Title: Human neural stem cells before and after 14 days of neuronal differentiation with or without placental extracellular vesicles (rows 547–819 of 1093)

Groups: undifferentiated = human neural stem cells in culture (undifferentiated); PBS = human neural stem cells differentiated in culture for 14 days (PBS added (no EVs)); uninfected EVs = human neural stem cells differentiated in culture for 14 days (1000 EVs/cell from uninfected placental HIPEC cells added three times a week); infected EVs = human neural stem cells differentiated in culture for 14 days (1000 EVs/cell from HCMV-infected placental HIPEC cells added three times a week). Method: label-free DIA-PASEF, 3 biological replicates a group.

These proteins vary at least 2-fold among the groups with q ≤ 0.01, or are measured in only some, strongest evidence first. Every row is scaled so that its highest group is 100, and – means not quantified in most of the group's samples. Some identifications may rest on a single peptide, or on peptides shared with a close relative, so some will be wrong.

gene,undifferentiated,PBS,uninfected EVs,infected EVs
SEC61A2,40,100,89,90
MCM3,100,49,53,51
NECAP1,46,100,98,97
NTRK2,48,100,97,92
DPPA4,100,–,27,–
TPX2,100,49,47,46
ATP6V1E1,47,100,96,92
RPL10A,100,37,37,38
WRN,31,100,–,–
CRAT,48,100,88,90
EPHA2,100,47,51,43
ACADSB,50,100,100,93
LRCH2,41,100,97,96
IRF2BP2,100,43,37,43
RHOT1,50,98,100,99
FSD1,48,100,98,94
ERC1,48,100,89,93
DDX50,100,50,51,42
NCAN,41,94,90,100
SDC3,39,100,97,91
MRTO4,100,48,47,47
WDR43,100,48,44,42
RALA,41,100,92,93
NUDT3,48,98,98,100
CLSTN3,41,98,100,95
MANF,100,55,49,47
CDO1,100,35,36,34
RIF1,100,46,49,44
MKI67,100,45,44,46
GNAI3,47,100,87,96
MRPL34,100,26,32,40
ATP6V1B2,48,100,100,98
DLGAP4,50,100,97,97
LMCD1,100,43,47,48
SLC25A46,38,100,82,86
IPO4,100,48,50,52
RGMB,31,100,89,95
TXNDC5,100,50,50,48
BCL2L12,100,–,48,27
NLGN3,38,100,94,92
MAGI2,35,98,100,85
CCND1,100,46,48,40
SLC35B2,100,50,48,53
ATP6V1A,49,100,97,99
OLFM1,23,92,100,72
SLC38A7,44,100,96,90
SBF1,50,100,94,93
FAT4,44,98,100,100
WDR91,31,87,100,96
PCBP4,49,96,100,99
RAC3,47,100,92,97
PDCD11,100,51,50,52
GSTA4,35,100,88,85
TMEM30A,47,100,95,95
BANF1,100,43,52,49
CHST14,100,43,46,38
BACH2,45,100,98,98
RSL24D1,100,38,43,39
RAP2B,48,100,98,97
TPT1,100,48,59,52
WNK2,43,100,93,89
CLCN6,45,100,90,98
SLC39A6,48,100,89,94
SALL1,100,52,47,50
AAK1,49,99,96,100
LANCL1,47,100,97,99
RBM3,100,50,36,41
TRIM3,47,95,100,96
RAB2B,40,100,99,93
AFAP1,48,100,92,95
IKBIP,100,49,49,46
PACS2,37,97,100,90
GSTO1,100,45,47,52
RFC3,100,52,49,54
ELOVL1,100,37,51,38
FAM171A2,45,100,98,91
ABR,49,100,100,97
FAM131B,26,100,95,97
GPD1L,45,97,100,91
SH2B1,37,100,88,97
RHOC,100,47,46,51
EMG1,100,50,51,46
RALGAPA1,47,90,98,100
NCDN,44,100,95,93
MAP2K1,100,48,53,49
FAR1,100,48,49,52
HEATR1,100,50,48,50
TIMM13,100,50,48,49
FAT3,49,100,92,96
AURKB,100,44,45,36
NADK2,48,100,95,93
TMEM123,100,46,46,49
TXNDC12,100,48,51,50
TUBB6,100,47,57,53
KALRN,35,100,98,94
FBXW9,42,100,91,96
TBL3,100,53,50,51
PON2,100,49,53,51
CKAP2,100,44,42,41
ZNF512,45,100,91,99
NOL7,100,58,49,44
ADAMTS12,100,27,–,–
PCDHGB6,46,100,97,91
NCAPH,100,47,51,47
P3H2,100,32,34,36
SYT2,47,100,92,90
TBC1D17,46,94,100,97
KNSTRN,100,35,39,36
KATNAL1,49,100,94,93
NCAPD2,100,49,51,50
GLCCI1,36,100,84,79
TTC38,45,96,100,100
SIAE,47,100,96,95
RHOB,42,93,84,100
HSP90B1,100,50,53,55
POLR1A,100,51,49,49
SLC39A10,44,100,89,96
LSM14B,45,93,100,99
TSPAN5,32,87,100,74
FNBP1L,47,100,93,91
TGFB1I1,100,–,23,27
MYCBP2,44,100,94,95
CNN1,100,36,48,38
INPP5A,39,100,81,86
TMBIM6,100,32,41,44
NAT10,100,49,53,54
NOB1,100,46,49,47
DNAJC7,100,49,51,51
SKA1,100,38,34,42
HPRT1,100,51,49,49
SFXN3,46,100,95,89
UBTD2,36,99,91,100
BRSK2,47,100,99,98
STX12,45,91,95,100
ERBB4,43,100,97,93
SPAG7,100,52,49,52
UTP18,100,44,46,44
EVI5L,43,90,90,100
TRAF3,42,100,94,93
F8A1,27,78,79,100
PDE4DIP,47,95,100,100
CELSR2,48,100,91,90
LUZP1,100,49,52,52
CNN3,100,46,53,47
TRIO,41,100,92,89
PWP2,100,50,47,48
UBE2G2,100,32,42,31
DNTTIP2,100,44,49,49
CDKAL1,100,51,48,50
FTSJ3,100,47,44,53
PSME3,100,48,56,61
CD81,45,100,84,91
APLP1,37,100,89,90
CIP2A,100,47,51,47
GM2A,44,99,98,100
CSRP2,100,47,48,51
ABCA3,31,100,85,96
WNT5A/WNT5B,24,75,100,85
SYNRG,49,98,100,98
CCNB2,100,30,25,38
RPS20,100,33,56,49
CHPF,100,–,34,31
REEP2,47,92,90,100
KIF11,100,47,50,49
SEC24D,100,40,43,41
NOL6,100,52,52,49
GUCY1A2,42,87,100,77
DMAC2L,49,100,97,93
DDAH2,50,100,100,98
SOAT1,100,35,43,41
MGAT2,100,48,48,53
FPGS,100,45,34,45
FGFR3,28,100,96,91
POLR1H,100,30,32,38
RPS12,100,42,45,47
FBLL1,33,76,92,100
COL4A2,100,49,48,47
CRYBA1,39,90,94,100
MAD2L1,100,52,47,50
TBRG4,100,45,46,52
TRIP6,100,43,45,45
SLC6A8,47,96,97,100
SKA3,100,35,43,33
MT-ND3,44,85,100,99
SLC25A12,49,100,97,93
GOLIM4,100,53,50,55
CDK4,100,42,38,43
GINS3,100,48,46,44
P3H3,100,39,35,46
PRDM8,42,93,100,95
FAH,100,48,51,52
CDIPT,48,100,92,90
DSN1,31,90,100,79
TRIP13,100,49,55,49
HSP90AA2P,100,40,29,23
NACAD,50,95,97,100
PTAR1,100,36,40,60
GRK5,44,94,98,100
MARK1,44,100,92,93
TMEM214,100,49,46,56
KBTBD6,50,100,99,98
MCM2,100,49,51,51
GALC,41,97,93,100
RAP1A,48,96,99,100
KIF4A,100,50,48,47
SAAL1,100,60,47,56
BORCS6,44,92,100,88
TMSB4X,100,42,42,35
RAB15,46,100,97,80
GMNN,100,58,59,37
RFC1,100,52,50,50
RNPS1,100,53,47,48
TRAM2,100,–,–,28
TYMS,100,45,48,47
DNAJC9,100,49,53,50
BNIP3L,35,85,100,98
TACC3,100,46,45,43
PNPLA8,47,100,94,93
RAB13,100,47,55,48
NDUFA11,44,100,98,92
DOLPP1,100,26,–,64
TMEM14C,42,95,100,89
VEZT,49,100,92,97
GINS2,100,50,50,48
LMBRD1,37,100,100,81
NDRG2,34,91,83,100
TMX4,49,93,100,98
PANX1,41,86,100,89
TMEM106B,49,100,90,96
SEC61B,100,43,43,47
FBXL20,41,100,98,97
CNRIP1,39,99,98,100
PHF20L1,47,100,95,96
GLS,100,47,42,47
ARHGAP32,47,100,94,95
ALAD,47,100,94,86
NPTN,41,100,100,88
DSCC1,100,33,45,55
RPS14,100,47,55,62
CERS1,49,100,86,90
PIK3C2B,50,90,100,98
CMSS1,100,45,48,48
ZNHIT3,100,44,42,40
ASPHD2,100,33,–,47
POLR1F,100,55,40,51
LPCAT2,100,48,42,45
AHNAK,100,46,51,47
PPP2R2D,50,99,100,97
EPHA7,49,100,90,92
CEBPZ,100,52,48,51
PAWR,100,42,43,42
SCAMP2,100,51,43,55
CAPG,100,42,33,39
UBE2S,100,58,50,61
RPF2,100,27,–,28
MARCKSL1,49,99,97,100
STMN1,46,96,100,91
KCTD17,100,–,24,35
CDS2,48,100,95,98
RPL3,100,50,53,55
TOMM5,100,51,50,46
PCDHA4,48,100,89,91
PDZRN4,46,99,100,91
CNIH2,37,100,85,94
CEP170B,41,100,89,89
OLFM2,43,100,87,86
CHRAC1,100,40,54,46
MKRN1,33,100,77,87
PIK3AP1,100,41,30,40
RRS1,100,48,40,58
IFI16,100,39,47,43
DUSP4,100,27,–,–
GPATCH4,100,35,53,55